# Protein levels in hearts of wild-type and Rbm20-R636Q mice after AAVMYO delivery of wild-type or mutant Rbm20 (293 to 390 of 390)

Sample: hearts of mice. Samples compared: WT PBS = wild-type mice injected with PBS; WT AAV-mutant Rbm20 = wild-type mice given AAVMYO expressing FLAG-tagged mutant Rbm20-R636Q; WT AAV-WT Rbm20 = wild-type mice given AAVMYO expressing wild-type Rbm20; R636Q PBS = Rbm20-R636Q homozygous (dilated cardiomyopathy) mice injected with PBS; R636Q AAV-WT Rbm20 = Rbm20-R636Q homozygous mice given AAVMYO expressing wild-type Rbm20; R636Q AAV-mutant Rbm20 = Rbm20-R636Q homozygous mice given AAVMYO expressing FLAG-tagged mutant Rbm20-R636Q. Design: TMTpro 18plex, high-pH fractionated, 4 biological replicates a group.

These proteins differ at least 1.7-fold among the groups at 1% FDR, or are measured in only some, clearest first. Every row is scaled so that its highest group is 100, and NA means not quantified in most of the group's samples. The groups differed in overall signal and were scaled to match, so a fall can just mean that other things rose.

| symbol | description | WT PBS | WT AAV-mutant Rbm20 | WT AAV-WT Rbm20 | R636Q PBS | R636Q AAV-WT Rbm20 | R636Q AAV-mutant Rbm20 |
| --- | --- | --- | --- | --- | --- | --- | --- |
| Cpped1 | Serine/threonine-protein phosphatase CPPED1 | 100 | 61 | 89 | 80 | 53 | 55 |
| Ldha | L-lactate dehydrogenase A chain | 100 | 64 | 97 | 77 | 51 | 59 |
| Nol3 | Nucleolar protein 3 | 91 | 63 | 100 | 91 | 51 | 65 |
| Fabp4 | Fatty acid-binding protein, adipocyte | 100 | 61 | 88 | 75 | 50 | 52 |
| Rcn3 | Reticulocalbin-3 | 50 | 74 | 100 | 62 | 61 | 65 |
| Crip2 | Cysteine-rich protein 2 | 100 | 60 | 95 | 94 | 49 | 61 |
| Phpt1 | 14 kDa phosphohistidine phosphatase | 100 | 53 | 86 | 70 | 47 | 48 |
| Fkbp3 | Peptidyl-prolyl cis-trans isomerase FKBP3 | 100 | 59 | 84 | 85 | 49 | 60 |
| Chp1 | Calcineurin B homologous protein 1 | 78 | 100 | 72 | 61 | 64 | 56 |
| Prep | Prolyl endopeptidase | 94 | 73 | 100 | 78 | 57 | 66 |
| Sucla2 | Succinate--CoA ligase [ADP-forming] subunit beta, mitochondrial | 100 | 50 | 52 | 82 | 58 | 64 |
| App | Amyloid-beta precursor protein | 56 | 80 | 100 | 89 | 86 | 93 |
| Gmps | GMP synthase [glutamine-hydrolyzing] | 96 | 55 | 74 | 100 | 51 | 83 |
| Mtnd4 | NADH-ubiquinone oxidoreductase chain 4 | 100 | 63 | 54 | 64 | 67 | 65 |
| Fabp5 | Fatty acid-binding protein 5 | 91 | 70 | 100 | 66 | 58 | 58 |
| Pdhx | Pyruvate dehydrogenase protein X component, mitochondrial | 100 | 64 | 77 | 71 | 58 | 64 |
| Thtpa | Thiamine-triphosphatase | 100 | 63 | 73 | 98 | 54 | 81 |
| Pygm | Glycogen phosphorylase, muscle form | 100 | 57 | 83 | 76 | 52 | 57 |
| Ezr | Ezrin | 67 | 73 | 57 | 100 | 76 | 93 |
| Hmbs | Porphobilinogen deaminase | 100 | 53 | 60 | 95 | 53 | 87 |
| Arfgap3 | ADP-ribosylation factor GTPase-activating protein 3 | 54 | 84 | 100 | 88 | 78 | 98 |
| Ptpn11 | Tyrosine-protein phosphatase non-receptor type 11 | 97 | 56 | 72 | 100 | 52 | 88 |
| Chkb | Choline/ethanolamine kinase | 100 | 60 | 66 | 82 | 56 | 91 |
| Syngr2 | Synaptogyrin-2 | 84 | 56 | 57 | 83 | 70 | 100 |
| Ybx3 | Y-box-binding protein 3 | 73 | 57 | 100 | 86 | 64 | 77 |
| Scfd2 | Sec1 family domain-containing protein 2 | 55 | 64 | 58 | 71 | 81 | 100 |
| Adh5 | Alcohol dehydrogenase class-3 | 100 | 63 | 88 | 73 | 53 | 53 |
| Pkm | Pyruvate kinase PKM | 100 | 61 | 88 | 77 | 51 | 56 |
| Oxld1 | Oxidoreductase-like domain-containing protein 1 | 100 | 64 | 68 | 58 | 54 | 57 |
| Nhlrc2 | NHL repeat-containing protein 2 | 76 | 55 | 69 | 100 | 60 | 97 |
| Eef1g | Elongation factor 1-gamma | 83 | 58 | 91 | 100 | 53 | 85 |
| Eif5a | Eukaryotic translation initiation factor 5A-1 | 92 | 64 | 100 | 87 | 50 | 61 |
| Taldo1 | Transaldolase | 80 | 59 | 100 | 71 | 50 | 51 |
| Emilin1 | EMILIN-1 | 56 | 81 | 100 | 83 | 75 | 84 |
| S100a11 | Protein S100-A11 | 47 | 57 | 100 | 62 | 55 | 58 |
| Kyat1 | Kynurenine--oxoglutarate transaminase 1 | 100 | 66 | 85 | 74 | 54 | 66 |
| Itih5 | Inter-alpha-trypsin inhibitor heavy chain H5 | 58 | 85 | 87 | 97 | 82 | 100 |
| Aco1 | Cytoplasmic aconitate hydratase | 100 | 64 | 95 | 79 | 55 | 60 |
| Hsd17b8 | (3R)-3-hydroxyacyl-CoA dehydrogenase | 100 | 68 | 56 | 85 | 68 | 79 |
| Rcn1 | Reticulocalbin-1 | 54 | 78 | 93 | 85 | 100 | 91 |
| Anxa4 | Annexin A4 | 53 | 96 | 100 | 78 | 81 | 70 |
| Rnh1 | Ribonuclease inhibitor | 88 | 54 | 92 | 100 | 51 | 85 |
| Lars1 | Leucine--tRNA ligase, cytoplasmic | 63 | 60 | 71 | 100 | 57 | 91 |
| Ybx1 | Y-box-binding protein 1 | 64 | 57 | 100 | 96 | 63 | 81 |
| Gsta3 | Glutathione S-transferase A3 | 83 | 65 | 100 | 69 | 53 | 61 |
| Ttn | Titin | 80 | 75 | 56 | 85 | 100 | 96 |
| D17h6s53e | Uncharacterized protein C6orf47 homolog | 53 | 100 | 91 | 85 | 88 | 92 |
| Pgls | 6-phosphogluconolactonase | 92 | 56 | 68 | 100 | 56 | 86 |
| Cpne3 | Copine-3 | 57 | 79 | 100 | 64 | 60 | 55 |
| Tbca | Tubulin-specific chaperone A | 85 | 69 | 100 | 70 | 55 | 58 |
| St13 | Hsc70-interacting protein | 88 | 59 | 100 | 86 | 54 | 67 |
| Czib | CXXC motif containing zinc binding protein | 88 | 66 | 100 | 65 | 54 | 61 |
| Cryzl2 | Quinone oxidoreductase-like protein 2 | 55 | 69 | 100 | 59 | 74 | 66 |
| Impa1 | Inositol monophosphatase 1 | 93 | 57 | 85 | 100 | 59 | 86 |
| Prdx2 | Peroxiredoxin-2 | 100 | 64 | 89 | 86 | 56 | 70 |
| Rpl3l | Large ribosomal subunit protein uL3-like | 100 | 79 | 57 | 70 | 67 | 60 |
| Sod3 | Extracellular superoxide dismutase [Cu-Zn] | 52 | 77 | 100 | 73 | 79 | 67 |
| Dipk2a | Divergent protein kinase domain 2A | 55 | 77 | 67 | 77 | 85 | 100 |
| Nars1 | Asparagine--tRNA ligase, cytoplasmic | 94 | 56 | 89 | 100 | 50 | 79 |
| Pfdn2 | Prefoldin subunit 2 | 88 | 62 | 100 | 75 | 52 | 58 |
| Ces1c | Carboxylesterase 1C | 100 | 80 | 95 | 80 | 52 | 59 |
| Nudt3 | Diphosphoinositol polyphosphate phosphohydrolase 1 | 94 | 64 | 100 | 81 | 52 | 69 |
| Strap | Serine-threonine kinase receptor-associated protein | 82 | 60 | 100 | 79 | 56 | 63 |
| Gsk3a | Glycogen synthase kinase-3 alpha | 100 | 62 | 56 | 85 | 67 | 87 |
| Ptgis | Prostacyclin synthase | 52 | 74 | 100 | 67 | 79 | 79 |
| Pfkl | ATP-dependent 6-phosphofructokinase, liver type | 100 | 55 | 85 | 76 | 52 | 69 |
| Tmsb4x | Thymosin beta-4 | 66 | 62 | 100 | 56 | 62 | 51 |
| Apoc3 | Apolipoprotein C-III | 71 | 88 | 53 | 76 | 100 | 87 |
| Pdpk1 | 3-phosphoinositide-dependent protein kinase 1 | 96 | 100 | 55 | 53 | 57 | 61 |
| Slc2a4 | Solute carrier family 2, facilitated glucose transporter member 4 | 100 | 75 | 55 | 74 | 83 | 80 |
| Msrb1 | Methionine-R-sulfoxide reductase B1 | 84 | 71 | 100 | 69 | 64 | 57 |
| Trmu | Mitochondrial tRNA-specific 2-thiouridylase 1 | 51 | 72 | 71 | 100 | 89 | 85 |
| Gstm7 | Glutathione S-transferase Mu 7 | 100 | 65 | 71 | 75 | 59 | 56 |
| Gpt | Alanine aminotransferase 1 | 100 | 74 | 56 | 75 | 71 | 61 |
| Fkbp4 | Peptidyl-prolyl cis-trans isomerase FKBP4 | 100 | 58 | 84 | 95 | 53 | 71 |
| Cotl1 | Coactosin-like protein | 56 | 79 | 100 | 66 | 52 | 63 |
| Tpi1 | Triosephosphate isomerase | 100 | 71 | 92 | 85 | 54 | 58 |
| Aldh1a1 | Aldehyde dehydrogenase 1A1 | 60 | 57 | 100 | 75 | 64 | 72 |
| Pgam1 | Phosphoglycerate mutase 1 | 71 | 62 | 100 | 72 | 52 | 54 |
| Anxa5 | Annexin A5 | 68 | 77 | 100 | 74 | 57 | 63 |
| Crk | Adapter molecule crk | 87 | 67 | 100 | 76 | 54 | 71 |
| Acaca | Acetyl-CoA carboxylase 1 | 52 | 100 | 69 | 53 | 82 | 56 |
| Apoe | Apolipoprotein E | 67 | 80 | 57 | 62 | 100 | 82 |
| Eif4h | Eukaryotic translation initiation factor 4H | 97 | 67 | 100 | 83 | 54 | 71 |
| Htra1 | Serine protease HTRA1 | 58 | 90 | 98 | 82 | 98 | 100 |
| Cstb | Cystatin-B | 78 | 58 | 100 | 68 | 53 | 61 |
| Kcnj11 | ATP-sensitive inward rectifier potassium channel 11 | 100 | 74 | 61 | 57 | 79 | 61 |
| Tango2 | Transport and Golgi organization 2 homolog | 100 | 72 | 80 | 78 | 57 | 71 |
| Ranbp1 | Ran-specific GTPase-activating protein | 95 | 65 | 100 | 80 | 59 | 56 |
| Uchl3 | Ubiquitin carboxyl-terminal hydrolase isozyme L3 | 100 | 61 | 64 | 97 | 57 | 85 |
| Gstm1 | Glutathione S-transferase Mu 1 | 100 | 71 | 87 | 80 | 57 | 58 |
| Gphn | Gephyrin | 77 | 58 | 63 | 100 | 61 | 86 |
| Alb | Albumin | 100 | 69 | 86 | 83 | 56 | 61 |
| Glo1 | Lactoylglutathione lyase | 100 | 61 | 93 | 80 | 55 | 61 |
| Vcan | Versican core protein | 79 | 64 | 100 | 67 | 56 | 68 |
| Mtap | S-methyl-5'-thioadenosine phosphorylase | 93 | 60 | 100 | 91 | 56 | 70 |
| Chmp1b1 | Charged multivesicular body protein 1B1 | 56 | 61 | 68 | 94 | 100 | 74 |
| Cd63 | CD63 antigen | 60 | 57 | 70 | 97 | 76 | 100 |